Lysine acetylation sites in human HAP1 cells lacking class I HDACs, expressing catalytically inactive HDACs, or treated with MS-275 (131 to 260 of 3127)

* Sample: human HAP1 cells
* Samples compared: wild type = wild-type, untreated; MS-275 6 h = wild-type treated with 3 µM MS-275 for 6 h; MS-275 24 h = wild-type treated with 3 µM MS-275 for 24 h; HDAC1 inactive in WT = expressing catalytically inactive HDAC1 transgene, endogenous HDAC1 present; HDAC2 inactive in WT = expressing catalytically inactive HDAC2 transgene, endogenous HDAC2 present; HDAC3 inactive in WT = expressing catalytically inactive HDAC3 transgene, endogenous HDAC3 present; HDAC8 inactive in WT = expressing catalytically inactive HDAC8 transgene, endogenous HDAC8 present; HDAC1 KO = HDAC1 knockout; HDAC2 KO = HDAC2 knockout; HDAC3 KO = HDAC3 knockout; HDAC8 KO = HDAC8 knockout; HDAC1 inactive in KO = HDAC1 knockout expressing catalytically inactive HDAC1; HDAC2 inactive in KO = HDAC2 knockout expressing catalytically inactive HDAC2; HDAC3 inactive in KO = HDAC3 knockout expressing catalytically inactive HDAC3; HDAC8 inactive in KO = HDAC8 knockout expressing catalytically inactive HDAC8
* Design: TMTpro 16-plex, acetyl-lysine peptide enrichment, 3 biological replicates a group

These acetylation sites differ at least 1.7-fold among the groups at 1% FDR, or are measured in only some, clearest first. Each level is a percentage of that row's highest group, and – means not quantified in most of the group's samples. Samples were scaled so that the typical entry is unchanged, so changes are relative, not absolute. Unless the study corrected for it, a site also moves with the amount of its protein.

Gene name	Residue	Accession	wild type	MS-275 6 h	MS-275 24 h	HDAC1 inactive in WT	HDAC2 inactive in WT	HDAC3 inactive in WT	HDAC8 inactive in WT	HDAC1 KO	HDAC2 KO	HDAC3 KO	HDAC8 KO	HDAC1 inactive in KO	HDAC2 inactive in KO	HDAC3 inactive in KO	HDAC8 inactive in KO
AKAP12	K517	Q02952	47	51	56	30	30	100	45	58	36	49	63	32	34	44	62
SKI	K652	P12755	28	68	90	35	31	52	25	25	22	79	27	27	31	100	36
TCF20	K1281	Q9UGU0	25	51	100	44	57	28	25	23	38	39	17	49	72	38	31
CPT1A	K634	P50416	64	79	100	71	76	62	93	85	88	28	70	86	87	33	65
TMSB4X	K4	P62328	35	35	45	37	33	53	40	35	24	93	49	59	46	100	58
ACTL8	K190	Q9H568	99	100	65	32	33	31	31	25	23	21	23	30	34	27	26
HSPA4L	K564	O95757	84	77	100	85	91	60	62	51	62	31	65	71	66	32	67
H2BC5	K6	P58876	25	36	100	50	39	35	22	18	20	24	19	38	50	27	25
LMNA	K417	P02545	33	40	100	37	30	33	25	25	21	22	23	29	42	25	32
FKBP7	K70	Q9Y680	43	46	76	75	74	38	44	50	63	30	45	100	68	30	45
CSRP1	K112	P21291	43	49	68	53	51	41	43	45	37	71	39	48	74	100	24
ALX4	K130	Q9H161	45	40	27	88	100	80	24	76	57	29	71	75	70	32	95
SERPINH1	K217	P50454	32	33	29	28	26	40	32	42	35	100	36	27	31	78	44
H2BC9	K6	Q93079	27	37	100	52	40	33	24	20	21	25	22	36	51	28	27
ZNF608	K1168	Q9ULD9	31	50	100	34	28	50	31	25	24	54	28	35	47	58	34
ARID3B	K436	Q8IVW6	41	38	33	28	26	78	32	40	23	83	47	26	45	100	56
EIF5B	K275	O60841	50	52	55	56	38	54	42	49	48	31	42	100	45	30	68
HMGB2	K182	P26583	41	62	100	75	61	44	30	23	29	26	20	51	59	28	33
NPM1	K248	P06748	39	39	38	30	30	44	39	43	49	100	45	42	38	89	44
LIMCH1	K867	Q9UPQ0	41	41	63	26	29	100	46	53	29	71	96	45	85	79	59
VIM	K445	P08670	40	40	44	31	28	44	34	48	33	88	48	32	34	100	51
MAGED1	K613	Q9Y5V3	75	74	60	76	72	27	82	89	100	81	80	77	57	63	71
HIC2	K587	Q96JB3	45	42	39	26	26	50	43	56	43	97	69	30	35	100	71
NCL	K79	P19338	27	44	100	37	36	35	23	27	25	38	24	43	51	43	30
HDAC1	K143	Q13547	57	59	55	49	50	56	58	34	100	66	63	35	64	64	74
NES	K591	P48681	33	36	44	31	24	45	38	59	36	71	57	43	50	100	52
N4BP2	K867	Q86UW6	47	41	28	27	26	80	31	34	20	100	33	21	32	78	37
CHLSN	K14	Q9BRJ6	33	46	100	44	39	35	26	25	22	32	22	38	43	36	31
HMGB1	K177	P09429	46	66	100	69	62	44	36	31	37	28	28	49	68	32	37
SERPINB6	K98	P35237	75	78	81	100	92	52	77	72	89	30	72	84	74	29	48
SERPINB9	K313	P50453	57	56	100	60	58	59	77	55	19	49	60	60	25	52	48
MAGED1	K523	Q9Y5V3	74	74	58	84	78	29	91	89	100	83	84	84	63	63	87
SUPT16H	K444	Q9Y5B9	35	35	34	50	35	56	31	34	37	40	31	100	43	35	62
CAT	K233	P04040	75	77	64	72	70	49	70	65	100	29	62	71	56	27	60
HSP90B1	K300	P14625	27	30	36	36	32	44	32	34	34	42	34	100	46	36	61
TLE4	K230	Q04727	27	41	100	33	34	31	24	26	20	44	25	27	40	55	32
NPM1	K250	P06748	49	48	51	40	40	54	45	52	51	100	47	45	44	100	48
SMARCC2	K326	Q8TAQ2	27	58	100	51	44	31	26	24	28	23	21	47	67	26	29
MATR3	K770	P43243	38	34	32	44	33	51	38	41	41	45	34	100	48	42	65
IGF2BP1	K66	Q9NZI8	38	37	35	33	34	65	32	37	29	89	47	28	44	100	51
ANLN	K647	Q9NQW6	33	50	100	42	32	50	23	27	20	56	21	30	51	62	34
NPM1	K157	P06748	34	30	33	29	29	62	34	37	34	89	31	30	41	100	42
HYOU1	K530	Q9Y4L1	36	40	39	41	34	36	44	45	48	38	40	72	43	38	100
CNOT1	K1063	A5YKK6	49	49	43	35	31	75	29	34	26	100	32	23	47	85	44
N4BP2	K826	Q86UW6	53	47	32	29	27	90	31	28	20	100	32	19	26	92	43
TBL1XR1	K102	Q9BZK7	36	32	41	37	34	88	31	25	27	77	32	34	39	100	40
FEN1	K375	P39748	31	50	100	47	45	30	26	21	22	26	22	37	50	30	27
UBAP2L	K612	Q14157	56	51	36	30	28	69	30	29	27	100	27	23	38	90	44
SERPINH1	K252	P50454	32	32	29	31	31	41	36	39	33	100	37	29	31	86	41
PBK	K12	Q96KB5	65	89	100	89	77	52	43	38	38	26	36	54	80	28	49
ASNS	K385	P08243	50	64	79	42	43	100	40	42	29	82	42	31	34	72	39
JMJD1C	K1297	Q15652	26	49	47	29	25	45	26	24	20	75	22	24	27	100	31
TRIM22	K102	Q8IYM9	67	60	53	83	88	48	57	51	59	25	50	77	100	27	68
ENPP4	K283	Q9Y6X5	48	50	64	61	80	51	49	49	83	49	25	89	100	54	40
KRT8	K92	P05787	10	10	16	6	6	19	7	17	8	100	37	7	8	94	17
CENPV	K11	Q7Z7K6	28	38	100	39	35	42	23	21	22	41	22	38	35	37	28
ANXA1	K239	P04083	39	41	56	65	67	35	37	25	50	76	35	26	29	100	32
BCL9L	K1334	Q86UU0	38	32	33	33	33	46	35	34	25	71	72	36	36	77	100
ARX	K84	Q96QS3	39	41	55	41	41	100	40	41	43	32	42	37	41	33	37
LTA4H	K337	P09960	80	81	100	87	86	42	80	63	91	35	61	81	77	34	64
HMGB3	K155	O15347	53	55	49	55	56	44	54	92	100	38	100	82	56	32	75
SET	K13	Q01105	41	54	100	51	45	42	34	37	34	34	35	40	47	34	39
PPA2	K81	Q9H2U2	29	59	100	47	42	26	25	23	30	24	20	49	37	26	30
TWIST1	K33	Q15672	46	60	99	97	81	62	39	37	43	69	29	85	100	64	66
NPM1	K24	P06748	37	40	34	32	34	51	38	41	40	100	42	38	36	88	40
AKAP12	K189	Q02952	50	56	60	39	34	100	52	65	41	52	73	38	38	43	70
ELMSAN1	K1021	A0A1C7CYX1	39	53	100	71	65	45	39	30	24	29	28	65	66	38	37
IGF2BP1	K345	Q9NZI8	44	43	37	40	40	70	41	55	41	100	72	41	46	92	66
MARCKS	K87	P29966	50	55	53	67	73	60	64	31	47	31	26	68	100	36	32
ARID3B	K268	Q8IVW6	41	45	49	36	38	57	42	61	37	100	70	37	46	94	66
NPM1	K267	P06748	34	28	29	30	31	53	33	26	27	86	29	30	41	100	35
MT1E	K43	P04732	88	87	100	69	64	72	73	65	71	33	60	49	44	24	46
S100A11	K55	P31949	53	57	67	62	84	54	39	47	27	74	69	54	56	100	49
TOMM22	K27	Q9NS69	27	32	31	38	26	43	25	28	29	33	28	100	27	33	49
RANBP2	K1963	P49792	48	47	39	32	31	70	30	36	28	95	34	30	43	100	51
SF1	K15	Q15637	34	59	100	45	43	43	27	32	33	44	27	38	49	45	37
CMC4	K16	P56277	45	49	43	56	49	34	49	79	100	36	83	99	71	36	65
RB1	K63	P06400	85	80	75	94	100	54	85	77	97	36	78	93	87	34	51
NPM1	K27	P06748	43	45	43	35	37	55	43	42	43	100	45	41	41	99	42
HDAC1	K74	Q13547	62	60	58	95	50	60	58	32	100	72	66	85	67	70	74
H1-10	K195	Q92522	43	42	100	71	51	39	28	20	21	21	25	43	59	21	39
FLNA	K2569	P21333	47	45	45	43	35	49	50	92	72	61	100	75	49	53	74
TCF20	K1267	Q9UGU0	29	46	100	49	46	31	31	26	33	37	29	43	51	35	30
ZNF292	K2612	O60281	48	39	22	41	39	83	39	36	39	86	33	40	43	100	49
HDGFL3	K141	Q9Y3E1	36	52	100	49	49	37	34	32	37	40	27	43	63	42	32
CANX	K547	P27824	42	44	51	54	46	56	46	44	43	68	45	100	52	65	71
AKAP12	K1345	Q02952	53	60	68	37	34	100	57	71	44	49	78	28	36	39	59
MTA2	K595	O94776	39	63	100	61	62	39	42	37	36	35	41	62	70	41	42
CKMT1A	K78	P12532	61	73	70	60	68	35	59	58	86	25	34	61	100	26	56
ACSL4	K117	O60488	39	41	56	39	48	38	41	41	40	100	34	47	37	83	40
CKB	K101	P12277	60	63	74	75	59	53	77	58	68	36	54	100	61	31	63
MAGED1	K605	Q9Y5V3	67	66	52	73	64	23	80	97	100	78	80	71	63	54	78
TPM3	K77	P06753	60	60	56	39	34	61	83	100	54	38	96	50	60	31	74
FLNA	K2621	P21333	39	40	41	36	35	46	43	94	75	57	100	74	46	47	70
LIN54	K244	Q6MZP7	28	41	55	51	50	38	24	28	22	25	24	49	100	30	35
GPC3	K467	P51654	63	72	74	42	32	94	54	100	45	69	99	61	44	54	81
BCAP31	K185	P51572	39	40	41	33	36	31	49	100	96	43	78	72	41	36	66
CAT	K105	P04040	74	76	81	68	77	52	80	74	100	32	59	76	58	34	68
SNCA	K58	P37840	53	44	50	62	59	48	100	40	39	28	29	43	46	36	46
MPDZ	K818	O75970	36	29	33	38	24	100	27	47	29	30	53	35	50	27	76
MME	K745	P08473	63	62	66	60	46	58	38	82	100	30	31	67	39	38	67
HMGB3	K139	O15347	58	61	53	59	61	52	59	89	100	47	92	84	57	37	75
HMGB3	K43	O15347	54	52	44	58	58	47	53	87	96	43	100	89	64	40	78
NPM1	K229	P06748	38	38	42	34	32	58	31	36	32	92	32	38	49	100	42
SNCA	K21	P37840	53	43	50	61	55	40	100	35	31	25	23	42	51	37	45
STMN1	K104	P16949	89	96	89	100	86	49	80	69	94	39	67	77	74	37	64
NUCKS1	K184	Q9H1E3	34	57	100	51	48	35	29	23	30	37	26	41	56	33	29
ASNS	K244	P08243	69	71	79	51	52	100	47	50	39	78	48	35	37	63	44
BCL9L	K43	Q86UU0	38	47	69	47	36	63	35	36	25	75	51	38	48	91	100
SGPL1	K425	O95470	33	36	35	38	37	100	62	50	65	47	50	40	37	34	40
FLNA	K376	P21333	45	47	49	44	37	44	47	89	82	52	100	65	48	43	73
MEX3A	K114	A1L020	45	41	33	36	34	52	32	36	27	87	35	33	42	100	41
STMN1	K100	P16949	80	83	77	86	77	50	75	64	100	41	67	68	64	34	61
C1orf52	K179	Q8N6N3	37	47	100	42	43	47	25	28	22	45	25	35	52	47	34
VIM	K402	P08670	44	51	53	36	32	45	45	69	48	91	73	38	33	100	50
BEND3	K769	Q5T5X7	44	44	33	38	42	44	46	50	43	56	47	46	40	57	100
ATXN2	K893	Q99700	49	44	41	38	34	73	32	34	24	81	33	29	53	100	49
NPM1	K141	P06748	40	33	26	32	33	54	35	35	31	81	34	32	44	100	39
VIM	K235	P08670	50	56	55	39	35	36	45	62	47	90	76	38	37	100	56
FLNA	K1375	P21333	46	47	51	43	38	50	52	100	85	55	100	78	50	49	77
TPM4	K184	P67936	46	49	43	54	36	54	42	43	41	57	48	100	42	52	84
PARP1	K505	P09874	56	65	100	52	43	38	42	41	42	40	40	51	48	40	44
HMGB3	K59	O15347	52	50	45	61	57	48	51	70	81	41	84	100	60	41	74
RERE	K1158	Q9P2R6	29	37	100	50	49	40	26	24	28	34	25	46	63	39	34
SPR	K230	P35270	90	89	84	95	100	55	89	71	97	38	70	99	72	47	72
VIM	K294	P08670	51	55	54	42	37	45	49	71	51	89	76	43	40	100	56
TAGLN2	K17	P37802	100	90	85	76	71	65	52	59	50	40	64	52	50	49	60
SERPINH1	K291	P50454	26	31	24	24	23	33	29	30	28	100	33	24	23	85	34
FLNA	K2559	P21333	45	45	49	46	39	54	50	87	76	59	100	75	55	53	77
BEND3	K176	Q5T5X7	48	45	33	42	43	54	49	57	52	61	57	47	47	60	100